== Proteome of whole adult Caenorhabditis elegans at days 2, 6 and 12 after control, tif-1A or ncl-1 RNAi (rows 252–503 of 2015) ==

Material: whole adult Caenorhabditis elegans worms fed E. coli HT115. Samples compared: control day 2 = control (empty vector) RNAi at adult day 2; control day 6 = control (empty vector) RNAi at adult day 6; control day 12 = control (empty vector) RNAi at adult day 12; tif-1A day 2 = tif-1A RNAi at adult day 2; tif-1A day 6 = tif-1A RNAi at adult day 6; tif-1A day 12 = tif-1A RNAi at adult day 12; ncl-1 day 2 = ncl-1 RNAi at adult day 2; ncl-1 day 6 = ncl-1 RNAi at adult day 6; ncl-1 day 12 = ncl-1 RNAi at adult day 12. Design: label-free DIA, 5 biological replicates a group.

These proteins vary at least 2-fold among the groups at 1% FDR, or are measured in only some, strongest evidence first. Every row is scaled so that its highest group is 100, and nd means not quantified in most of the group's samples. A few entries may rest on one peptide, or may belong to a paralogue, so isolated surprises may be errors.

Gene,Accession,Description,control day 2,control day 6,control day 12,tif-1A day 2,tif-1A day 6,tif-1A day 12,ncl-1 day 2,ncl-1 day 6,ncl-1 day 12
CELE_R11D1.3,Q21932,DUF19 domain-containing protein,100,54,8,41,32,6,42,61,9
acbp-3,Q20507,Acyl-CoA-binding protein homolog 3,94,64,28,92,100,51,77,37,20
tes-1,Q17525,TEStin (Human testis-derived transcript) homolog,25,53,82,33,64,100,27,48,72
C03H5.3,O16657,SRF-dependent transcription regulation-associated protein,63,35,29,43,30,19,100,67,58
rps-3A,P48154,Small ribosomal subunit protein eS1,100,76,50,73,47,29,92,81,54
gst-28,Q9NAB2,Glutathione S-Transferase,98,68,33,100,79,41,63,55,24
pud-1.2,G5EET8,Protein Up-regulated in Daf-2(Gf),100,87,24,20,27,17,89,81,15
C01H6.4,Q17585,Flavin-containing monooxygenase,100,91,26,72,93,25,53,67,12
gfat-2,Q19699,Glutamine-Fructose 6-phosphate AminoTransferase homolog,83,100,56,58,51,25,62,94,42
CELE_F35G2.1,Q20063,Sulfhydryl oxidase,32,42,99,34,46,92,32,39,100
bam-2,G5ECL4,Neurexin-related protein bam-2,17,38,67,30,46,100,26,35,65
aco-1,Q23500,Cytoplasmic aconitate hydratase,100,70,38,77,75,39,88,61,29
puf-5,Q20757,Pumilio domain-containing protein 5,83,100,37,59,40,21,58,77,32
dhs-26,Q23612,"DeHydrogenases, Short chain",3,35,100,8,13,17,7,43,36
sto-1,Q19200,Stomatin-1,16,25,85,22,35,89,32,30,100
tag-225,Q21265,Putative metalloproteinase inhibitor tag-225,29,52,71,31,64,100,32,55,83
rps-17,O01692,Small ribosomal subunit protein eS17,100,71,51,70,46,30,92,80,54
CELE_F22F4.5,Q7JNW8,DUF4265 domain-containing protein,26,61,100,18,79,88,15,35,60
rpl-4,O02056,Large ribosomal subunit protein uL4,100,81,57,73,46,31,97,88,62
nog-1,O44411,Nucleolar GTP-binding protein 1,83,44,27,66,49,39,100,79,72
ssp-9,Q23058,Sperm-specific class P protein 9/11,55,4,5,100,28,14,69,nd,7
pro-3,Q9NEU2,Protein SDA1 homolog,71,48,34,62,45,25,100,81,65
cpr-6,P43510,Cathepsin B-like cysteine proteinase 6,38,91,100,21,36,74,34,37,41
garr-1,Q9TYK1,Probable H/ACA ribonucleoprotein complex subunit 1-like protein,62,40,34,61,53,41,100,86,90
nol-16,Q94402,Nucleolar protein 16,60,38,32,50,39,14,93,100,96
CELE_T01B7.5,Q22046,Sas10 C-terminal domain-containing protein,69,34,23,56,41,27,100,67,66
rpl-5,P49405,Large ribosomal subunit protein uL18,100,78,51,69,43,31,89,81,59
CELE_W03F11.1,O01780,Chitin-binding type-2 domain-containing protein,10,25,85,9,22,100,5,19,45
rpl-30,I2HAJ2,"Ribosomal Protein, Large subunit",100,74,53,73,48,32,90,78,57
cat-4,Q19980,GTP cyclohydrolase 1,83,97,29,23,24,15,45,100,21
nol-56,Q21276,Nucleolar protein 56,69,42,33,61,53,43,100,84,98
cle-1,G5EDQ4,CLE-1C protein,26,32,66,34,48,98,28,43,100
asp-5,O01532,ASpartyl Protease,100,89,22,54,47,14,62,92,23
hphd-1,Q9U2M4,"Hydroxyacid-oxoacid transhydrogenase, mitochondrial",57,100,40,20,25,17,27,42,17
C01B10.10,Q17542,Carboxylesterase type B domain-containing protein,24,53,100,16,32,63,29,43,78
fib-1,Q22053,rRNA 2'-O-methyltransferase fibrillarin,60,40,35,61,52,42,91,83,100
pus-1,Q9XXN0,tRNA pseudouridine synthase,48,36,34,60,51,40,100,79,78
rps-11,Q20206,"Ribosomal Protein, Small subunit",100,73,51,72,46,33,92,79,56
CELE_Y17G7B.12,Q9XXI3,RNA exonuclease 4,58,32,31,42,29,26,100,76,62
ZK1127.4,Q23402,Protein BCCIP homolog,60,42,35,71,72,69,100,91,99
rpl-7,O01802,Large ribosomal subunit protein uL30,100,79,54,72,44,29,89,81,59
his-24,P10771,Histone 24,9,9,100,20,27,57,66,11,95
klo-1,Q18758,KLOtho (Mammalian aging-associated protein) homolog,43,73,100,38,53,74,28,39,38
col-95,Q86MP1,COLlagen,81,90,nd,49,40,6,17,100,nd
CELE_F47G3.4,G4S7A1,TIL domain-containing protein,13,28,82,20,41,100,16,31,80
catp-3,O16331,Cation transporting ATPase,13,90,35,15,100,32,15,47,43
CELE_Y94H6A.5,Q688Z3,RNA helicase,67,41,33,50,35,21,100,68,65
rps-13,P51404,Small ribosomal subunit protein uS15,100,75,54,73,47,35,95,80,60
ZK669.3,Q23570,GILT-like protein ZK669.3,19,28,66,27,29,100,22,30,57
C16A3.6,Q18035,Protein MAK16 homolog,72,57,31,64,34,10,100,85,58
CELE_Y39B6A.1,Q9NES7,Histidine-rich glycoprotein-like,36,69,100,12,20,35,26,66,77
glo-3,G5EBW0,GLO-3,11,23,95,10,44,100,10,31,68
rps-10,O01869,"Ribosomal Protein, Small subunit",100,70,57,67,43,30,89,79,55
CELE_W01F3.2,O62390,Uncharacterized protein,22,64,78,25,65,83,29,53,100
endu-1,Q21109,Endoribonuclease endu-1,19,36,94,29,35,100,19,43,100
CELE_Y57A10A.27,Q9U210,Armadillo repeat-containing protein 4,53,27,23,54,50,39,100,65,60
CELE_F57G8.7,Q9XU92,Conserved domain protein,10,28,44,23,34,100,6,26,33
hmg-1.1,G5EFV4,HMG box domain-containing protein,27,21,91,34,34,71,57,28,100
dpyd-1,Q18164,Dihydropyrimidine dehydrogenase [NADP(+)],100,68,35,94,81,39,82,66,27
cpr-4,P43508,Cathepsin B-like cysteine proteinase 4,30,93,64,9,21,100,38,72,39
ilys-5,A0A0K3AYJ1,Invertebrate LYSozyme,100,60,57,13,18,24,31,42,28
CELE_D1005.6,Q18911,"Late embryogenesis abundant protein, LEA-14",15,89,84,17,24,55,18,53,100
mthf-1,Q17693,Probable methylenetetrahydrofolate reductase (NADPH),90,55,16,100,83,42,49,59,18
rpl-18A,O44480,Large ribosomal subunit protein eL20,100,75,56,77,47,33,95,83,62
CELE_T04G9.7,Q9TXQ6,DUF148 domain-containing protein,19,49,69,21,20,30,21,51,100
acp-5,Q19390,ACid Phosphatase family,26,42,92,23,41,100,22,34,62
cbl-1,O02215,Cystathionine Beta Lyase,66,100,36,47,47,29,45,60,20
T03F6.3,Q9XVJ2,Glucosamine-6-phosphate deaminase,35,41,26,52,100,41,18,22,22
Y54E10A.10,Q9N3F0,Ribosome production factor 2 homolog,76,41,31,66,48,15,100,76,64
F35C8.5,Q20027,Cholesterol 25-hydroxylase-like protein,100,89,36,87,96,62,55,66,25
cdr-2,G5ECX9,CaDmium Responsive,43,100,34,29,49,31,21,35,18
C08A9.10,Q27GT6,DUF19 domain-containing protein,nd,28,67,12,27,59,nd,34,100
ttr-32,Q95Y92,TransThyretin-Related family domain,21,27,72,17,31,63,16,29,100
gale-1,Q564Q1,UDP-glucose 4-epimerase,100,97,38,48,45,23,67,96,28
rpl-6,P47991,Large ribosomal subunit protein eL6,100,75,57,76,45,33,98,81,63
rps-7,Q23312,Small ribosomal subunit protein eS7,100,74,61,73,48,36,97,81,64
CELE_T05H4.10,O16515,Nucleolar pre-ribosomal-associated protein 1 C-terminal domain-containing protein,56,35,28,57,54,41,98,89,100
lin-33,Q9TYQ5,Ras-associating domain-containing protein,28,40,77,35,47,88,42,49,100
CELE_Y41C4A.11,Q9XWU3,LITAF domain-containing protein,19,21,30,20,100,67,14,25,28
rpl-34,A3QMC5,"Ribosomal Protein, Large subunit",100,73,48,77,50,34,90,87,57
nas-37,Q93243,Zinc metalloproteinase nas-37,19,23,44,29,38,100,36,39,75
CELE_ZK856.7,Q23642,Secreted protein,36,48,90,40,64,100,30,42,78
CELE_F42A10.7,Q20312,MD-2-related lipid-recognition domain-containing protein,100,37,45,54,67,20,64,50,22
lec-5,G5EFI4,Galectin,31,38,58,31,42,59,34,47,100
CELE_K07F5.14,Q21298,NUC153 domain-containing protein,52,31,29,60,57,44,100,78,78
Y39B6A.33,Q9NEU5,Ribosome biogenesis protein NOP53,73,43,34,56,34,21,100,77,75
dhs-14,Q9N5G3,"DeHydrogenases, Short chain",41,100,45,21,48,34,31,59,36
CELE_T23B3.2,P91491,Plasma membrane proteolipid 3,16,29,87,23,31,83,19,28,100
CELE_T01H8.2,Q93968,Serine racemase,100,83,35,75,79,39,65,63,28
rpl-3,P50880,Large ribosomal subunit protein uL3,100,73,53,68,43,31,96,75,59
C14F11.6,Q17993,"dTDP-4-dehydrorhamnose 3,5-epimerase",49,21,31,100,67,35,47,13,27
lfi-1,H2L0I2,Lin-5 (Five) Interacting protein,38,56,90,31,52,100,35,48,78
aat-4,Q7YXH5,Amino Acid Transporter,100,64,25,61,64,46,70,50,26
rps-19,O18650,Small ribosomal subunit protein eS19,100,80,61,69,44,34,92,86,66
ttr-23,Q22643,TransThyretin-Related family domain,nd,18,42,nd,32,100,nd,11,36
CELE_F54D5.12,G5EE46,"D-2-hydroxyglutarate dehydrogenase, mitochondrial",81,100,53,34,47,34,38,38,26
rpl-10L,Q09533,Large ribosomal subunit protein uL16,100,81,60,72,46,30,87,80,61
nol-5,O45012,NucleOLar protein,65,40,32,65,59,46,100,80,94
sams-3,P50305,Probable S-adenosylmethionine synthase 3,100,66,36,100,85,48,64,49,32
ugt-23,Q93242,UDP-glucuronosyltransferase,100,85,45,61,76,51,72,62,29
rpl-36,P49181,Large ribosomal subunit protein eL36,100,73,52,64,40,27,89,80,54
dod-24,Q9XUH3,Downstream Of DAF-16 (Regulated by DAF-16),100,89,25,46,25,9,49,81,11
rpl-27,P91914,Large ribosomal subunit protein eL27,100,79,59,78,52,34,93,85,66
vig-1,H2KYR1,VIG (Drosophila Vasa Intronic Gene) ortholog,100,87,60,88,58,36,99,96,74
ifa-4,P90900,Intermediate filament protein ifa-4,33,52,90,36,50,88,38,63,100
CELE_F35F10.19,O76679,T20D4.11-like domain-containing protein,25,30,nd,30,87,100,22,35,44
CELE_Y23H5B.5,Q9N477,U3 small nucleolar RNA-associated protein 15 homolog,68,28,21,59,44,30,100,59,64
ndc-80,Q17635,Kinetochore protein ndc-80,16,86,100,16,25,62,16,64,98
ftn-2,Q9TYS3,Ferritin,100,94,39,49,65,38,76,68,29
rskn-1,Q21734,Putative ribosomal protein S6 kinase alpha-1,86,100,35,78,54,23,54,88,31
lpd-6,O44991,LiPid Depleted,66,41,40,50,40,26,100,85,94
CELE_Y73B6A.3,Q9N4E4,TransThyretin-Related family domain,100,65,47,75,49,32,88,73,51
npa-1,G5EF32,Nematode Polyprotein Allergen related,43,53,100,28,23,37,51,57,64
CELE_Y57A10A.23,Q9NA78,Thioredoxin domain-containing protein,96,50,19,100,69,21,77,76,22
fip-5,Q20276,Fungus-Induced Protein,15,48,99,14,38,57,24,34,100
spp-15,Q9BIC4,SaPosin-like Protein family,23,44,54,28,56,100,24,40,70
clec-222,O62024,C-type LECtin,19,48,71,23,49,100,19,49,79
CELE_R07H5.8,Q93934,Adenosine kinase,94,64,35,100,83,42,96,79,38
trr-1,G5EEV2,Transcription-associated protein 1,23,45,100,26,37,73,28,37,82
riok-1,O44959,Serine/threonine-protein kinase RIO1,67,56,53,60,48,23,99,100,79
CELE_T19D12.4,O76836,VWFA domain-containing protein,28,38,60,50,54,81,28,45,100
dct-17,O02360,"DAF-16/FOXO Controlled, germline Tumor affecting",32,67,68,98,100,78,28,53,64
valv-1,Q17522,Cysteine-rich protein 1,24,82,58,30,100,85,18,42,56
col-149,Q17417,COLlagen,48,36,48,29,20,25,100,58,61
rps-6,Q9NEN6,Small ribosomal subunit protein eS6,100,67,51,71,44,29,92,73,48
CELE_D2030.11,Q8MQ89,Centromere/kinetochore protein zw10 homolog,25,42,72,62,89,100,25,37,48
wdr-12,P91343,Ribosome biogenesis protein WDR12 homolog,47,32,28,63,59,58,100,76,90
C36C5.5,O16405,T20D4.11-like domain-containing protein,42,36,42,46,71,100,10,14,16
rnst-2,O61887,Ribonuclease T2 protein rnst-2,30,51,86,38,59,100,42,49,94
srr-4,O44618,"Serpentine Receptor, class R",26,37,50,40,67,100,27,39,75
VF13D12L.3,G5EDW8,Malate dehydrogenase,82,71,32,100,81,43,58,51,27
cdc-42,Q05062,Cell division control protein 42 homolog,20,52,67,22,30,64,23,44,100
C31B8.4,O16898,Protein containing ALS2cr12 (ALS2CR12) signature,nd,19,100,nd,17,83,nd,12,60
CELE_F17H10.2,Q19531,MARVEL domain-containing protein,31,41,69,33,52,100,22,34,60
rpl-13A,Q27389,Large ribosomal subunit protein uL13,100,74,49,65,40,25,91,79,53
rps-3,P48152,Small ribosomal subunit protein uS3,100,72,48,68,45,33,81,73,53
pcyt-1,P49583,Putative choline-phosphate cytidylyltransferase,94,36,38,95,62,43,100,59,51
C39D10.8,H2KYM0,DUF4440 domain-containing protein,100,56,24,99,44,25,48,43,23
CELE_M02H5.8,A0A0K3AVS5,30S ribosomal protein S15,38,100,41,24,54,27,32,73,26
CELE_F13H10.8,Q1ZXU7,Small subunit of serine palmitoyltransferase,100,85,30,70,74,23,65,68,28
B0205.13,Q336L1,NADH dehydrogenase [ubiquinone] 1 alpha subcomplex subunit 1,34,87,100,38,22,65,22,10,46
heh-1,O17271,Putative protein heh-1,33,46,80,39,74,100,29,46,69
CELE_Y39B6A.5,Q9NET2,Secreted protein,10,27,47,35,85,100,11,21,29
tag-151,Q19329,Pre-rRNA-processing protein TSR1 homolog,77,44,35,74,58,36,100,77,57
C01B10.11,Q3Y3Z9,DUF7596 domain-containing protein,79,77,24,86,100,45,77,82,31
CELE_F08F3.4,Q22945,"L-threonine 3-dehydrogenase, mitochondrial",100,40,11,69,25,11,42,23,11
ftn-1,O16453,Ferritin,nd,67,100,nd,5,48,5,83,58
rps-4,Q9N3X2,Small ribosomal subunit protein eS4,100,73,56,76,49,36,96,83,64
ttr-30,Q22341,TransThyretin-Related family domain,28,42,69,29,52,100,28,41,82
rps-28,Q95Y04,Small ribosomal subunit protein eS28,100,73,53,47,31,21,90,83,53
sup-26,D5MCQ2,SUPpressor,24,20,100,35,37,80,69,27,96
rack-1,Q21215,Small ribosomal subunit protein RACK1,100,75,57,80,56,39,88,80,61
CELE_Y82E9BR.18,Q9BKR5,Nuclear export mediator factor NEMF,21,30,80,21,28,100,17,30,44
CELE_K12C11.1,O44995,Xaa-Pro dipeptidase,49,67,100,32,45,74,47,57,75
CELE_D1086.1,O17726,T20D4.11-like domain-containing protein,30,56,100,27,52,85,23,35,69
rps-12,P49196,Small ribosomal subunit protein eS12,100,79,65,75,50,32,95,83,62
cysl-2,O45679,Bifunctional L-3-cyanoalanine synthase/cysteine synthase,37,59,30,92,100,54,36,50,21
zig-6,Q22125,Zwei Ig domain protein zig-6,nd,nd,22,nd,6,100,4,10,22
lec-9,G5EC10,Galectin,57,100,49,47,58,27,33,57,23
rpl-10a,Q9N4I4,Large ribosomal subunit protein uL1,100,73,50,69,45,31,93,82,54
hpd-1,Q22633,4-hydroxyphenylpyruvate dioxygenase,79,100,51,59,83,35,59,62,28
ttr-24,Q9XXR4,TransThyretin-Related family domain,31,51,88,38,58,88,30,51,100
CELE_Y69A2AR.3,Q95XG6,"NADH dehydrogenase [ubiquinone] flavoprotein 3, mitochondrial",12,31,91,12,12,31,13,30,100
W09C3.4,P91529,Probable DNA-directed RNA polymerase III subunit RPC6,68,43,36,53,50,42,100,83,86
tth-1,O17389,Thymosin beta,28,66,100,31,54,86,55,59,93
CELE_F13C5.2,O76561,Bromo domain-containing protein,19,18,78,30,36,65,49,26,100
folt-2,O45166,Folate-like transporter 2,72,100,20,15,21,15,25,34,8
ttr-34,A3FPK9,TransThyretin-Related family domain,nd,16,69,21,33,100,20,25,54
CELE_K10C2.1,Q94269,Carboxypeptidase,100,42,44,83,42,35,77,36,24
fat-6,G5EGN2,Delta(9)-fatty-acid desaturase fat-6,100,37,12,75,38,9,48,36,10
poml-3,B1V898,PON (Paraoxonase) and MEC-6 Like,49,25,19,100,61,31,39,28,22
Y48B6A.1,Q9U2A9,Ribosome biogenesis protein BOP1 homolog,59,42,31,65,56,36,100,84,94
K07E1.1,Q09407,Probable inactive acireductone dioxygenase 2,65,39,9,100,62,18,54,48,22
CELE_T23G7.3,Q22705,G-patch domain-containing protein,95,37,27,65,38,15,100,69,23
C27F2.4,Q18257,Methyltransferase BUD23,75,50,42,64,51,26,100,84,70
alh-12,Q7Z1Q3,ALdehyde deHydrogenase,86,100,49,73,80,43,60,74,32
asp-3,P55956,Aspartic protease 3,100,85,38,53,54,27,71,81,30
acs-5,Q9XWD1,Fatty Acid CoA Synthetase family,100,86,41,85,91,38,80,73,28
fpn-1.1,Q8IA95,FerroPortiN,100,68,27,58,67,29,62,67,29
CELE_Y25C1A.14,D3NQ92,Uncharacterized protein,nd,19,100,nd,12,73,10,22,87
pes-9,O18000,Patterned Expression Site,96,100,46,71,93,46,67,84,34
CELE_Y71F9AL.9,Q9N4I3,CUE domain-containing protein,100,75,35,67,62,39,87,67,34
gly-8,O45293,Probable N-acetylgalactosaminyltransferase 8,90,72,25,100,93,35,50,67,22
pgp-2,A0A0K3AQN5,P-GlycoProtein related,57,69,100,32,44,62,57,63,80
C55A6.4,P90779,"DeHydrogenases, Short chain",97,64,6,100,74,81,60,51,nd
pod-2,Q9GZI3,Acetyl-CoA carboxylase,100,92,32,71,90,31,76,80,20
sur-5,Q21166,Acetoacetyl-CoA synthetase,100,38,13,81,58,14,50,36,13
CELE_K06G5.1,Q9XUT9,VWFA domain-containing protein,29,40,63,30,43,100,22,27,68
lipl-7,O17766,Lipase,27,53,74,35,69,100,24,43,85
rsl-24D1,Q17606,Probable ribosome biogenesis protein RLP24,81,41,29,54,37,26,100,78,75
tbh-1,Q9XTQ6,Tyramine beta-hydroxylase,28,43,58,23,30,66,27,58,100
C10G8.4,Q94162,TIL domain-containing protein,nd,18,100,5,16,50,nd,10,47
spp-14,Q2XN18,SaPosin-like Protein family,31,47,66,27,46,100,19,31,45
CELE_F55G11.4,G5EC22,CUB-like domain-containing protein,17,57,62,9,33,100,15,33,49
CELE_Y7A5A.1,Q9XVZ2,Delta(24)-sterol reductase,87,100,53,56,84,48,57,70,25
C51E3.9,G3MU39,Methyltransf_11 domain-containing protein,27,31,65,58,63,100,30,35,64
CELE_Y105C5B.15,A0A078BQP7,Purple acid phosphatase,47,100,50,10,24,17,33,68,45
brp-1,Q9U1S2,Bypass of Response to Pheromone in yeast,35,80,80,40,75,100,27,74,99
ugt-46,Q10941,Putative UDP-glucuronosyltransferase ugt-46,98,100,55,59,68,38,56,67,30
dhs-25,Q19246,"DeHydrogenases, Short chain",95,100,45,35,45,28,76,87,49
acs-14,Q19339,Fatty Acid CoA Synthetase family,100,52,27,62,55,30,61,40,16
ttr-25,Q9XXQ6,TransThyretin-Related family domain,26,39,81,34,46,70,29,49,100
CELE_F52E4.5,Q20675,Fucose-specific lectin,26,70,61,33,100,96,23,57,78
C56G2.3,Q09287,Uncharacterized protein C56G2.3,7,5,nd,4,3,4,100,9,9
hpo-6,Q95Y17,CUB_2 domain-containing protein,36,62,100,36,37,54,22,39,61
C01G6.3,Q17572,Lipoprotein,16,16,100,17,23,43,53,24,90
ttr-48,Q23378,TransThyretin-Related family domain,31,53,100,26,37,77,36,53,78
calu-1,G5EBH7,CALUmenin (Calcium-binding protein) homolog,100,76,38,53,49,33,92,83,36
ttr-36,Q45EK1,TransThyretin-Related family domain,36,60,90,38,55,100,31,42,53
cnc-6,Q9N3V6,CaeNaCin (Caenorhabditis bacteriocin),nd,5,67,nd,9,48,nd,8,100
gln-2,P34497,Probable glutamine synthetase,23,nd,nd,100,8,4,45,nd,nd
CELE_T23F11.6,Q7YWS5,Domain of unknown function DB domain-containing protein,nd,31,100,nd,17,91,nd,43,84
his-11/his-41/his-48/…,P04255,Histone H2B 1,37,22,89,50,47,68,90,28,100
C18A3.3,Q09958,Probable rRNA-processing protein EBP2 homolog,62,29,20,45,36,24,100,73,77
CELE_F42A10.6,Q20311,MD-2-related lipid-recognition domain-containing protein,100,65,29,62,72,35,57,46,17
acbp-6,Q9XXJ2,Acyl-Coenzyme A Binding Protein,24,52,100,23,56,82,15,31,66
gcy-23,G5EEE9,Receptor-type guanylate cyclase gcy-23,46,26,76,27,24,29,100,29,75
tni-1,Q20334,Troponin I 1,71,47,33,80,45,36,100,41,23
pqn-52,G4SL51,Prion-like-(Q/N-rich)-domain-bearing protein,42,57,100,32,49,94,33,40,69
R09H10.3,Q21882,Probable 5-hydroxyisourate hydrolase R09H10.3,48,80,64,32,64,100,47,56,63
F32A5.4,Q19948,Uncharacterized protein F32A5.4,12,18,55,21,30,66,15,21,100
dkc-1,O17919,Putative H/ACA ribonucleoprotein complex subunit 4,70,46,38,64,61,46,100,87,93
ttr-3,P34499,Transthyretin-like protein 3,16,44,86,29,46,91,26,51,100
CELE_F57F5.1,Q20950,Peptidase C1A papain C-terminal domain-containing protein,100,74,29,29,42,32,46,48,15
pfas-1,Q19311,Probable phosphoribosylformylglycinamidine synthase,33,77,100,30,48,56,35,64,79
rpl-35,P34662,Large ribosomal subunit protein uL29,100,73,48,71,44,30,90,79,54
paic-1,Q10457,Probable multifunctional protein ADE2,75,78,33,70,100,38,46,55,27
acs-13,Q9N302,Fatty Acid CoA Synthetase family,100,89,46,80,66,38,85,92,36
coq-1,P91093,COenzyme Q (Ubiquinone) biosynthesis,99,89,29,100,89,36,85,81,35
T01D1.4,P91416,Probable inactive acireductone dioxygenase 1,100,78,47,88,80,60,75,57,29
CELE_ZK228.4,A5Z2W6,N-acetyltransferase domain-containing protein,39,100,nd,14,26,27,24,63,nd
hoe-1,O44476,Zinc phosphodiesterase ELAC protein 2 homolog,35,43,47,38,43,53,59,71,100
CELE_Y71H10B.1,Q95X21,Cytosolic purine 5'-nucleotidase,90,59,39,91,100,37,47,42,33
gei-4,H2L0F6,GEX Interacting protein,33,20,94,40,42,56,94,28,100
CELE_T08H10.1,Q22352,NADP-dependent oxidoreductase domain-containing protein,100,96,48,71,76,50,62,72,28
C43E11.9,P91154,60S ribosome subunit biogenesis protein NIP7 homolog,54,39,34,70,64,54,100,85,90
gfm-1,Q9XV52,"Elongation factor G, mitochondrial",69,48,38,56,44,39,100,72,58
ckc-1,Q22820,Choline Kinase C,68,100,48,57,89,45,45,63,32
CELE_W04C9.4,Q9TZE4,Uncharacterized protein,71,31,31,45,23,21,100,67,71
kvs-5,Q95XV8,BTB domain-containing protein,66,55,30,100,98,60,54,37,24
dct-11,Q23190,"DAF-16/FOXO Controlled, germline Tumor affecting",100,98,39,38,69,33,79,90,24
tufm-1,G5ECM6,Elongation factor Tu homologue,81,71,61,65,49,41,100,87,77
B0513.4,O45227,Transposase,23,44,100,16,28,84,32,42,94
lron-7,H2L0D5,ELRR (Extracellular Leucine-Rich Repeat) ONly,88,100,55,48,67,41,63,81,35
CELE_M05B5.3,A0A0K3AQQ6,Flocculation protein FLO11-like,100,79,58,77,49,31,82,71,59
fbxa-101,G5EDX9,F-box A protein,92,68,32,78,77,31,98,100,49
ipla-7,G5EF58,Intracelllar PhosphoLipase A family,100,75,31,82,75,25,78,72,34
CELE_JC8.2,Q9NAQ2,WD_REPEATS_REGION domain-containing protein,61,38,34,82,83,62,100,82,81
CELE_F28B4.3,Q19853,C-type LECtin,76,76,100,31,30,56,63,56,98
srap-1,G5ECB3,Serine Rich Adhesion Protein-like,29,36,82,35,34,100,38,41,81
CELE_Y53G8B.2,Q9N4S3,Acyltransferase,26,62,100,23,49,79,39,55,80
hsp-17,Q20660,Heat Shock Protein,39,71,50,49,100,77,30,44,37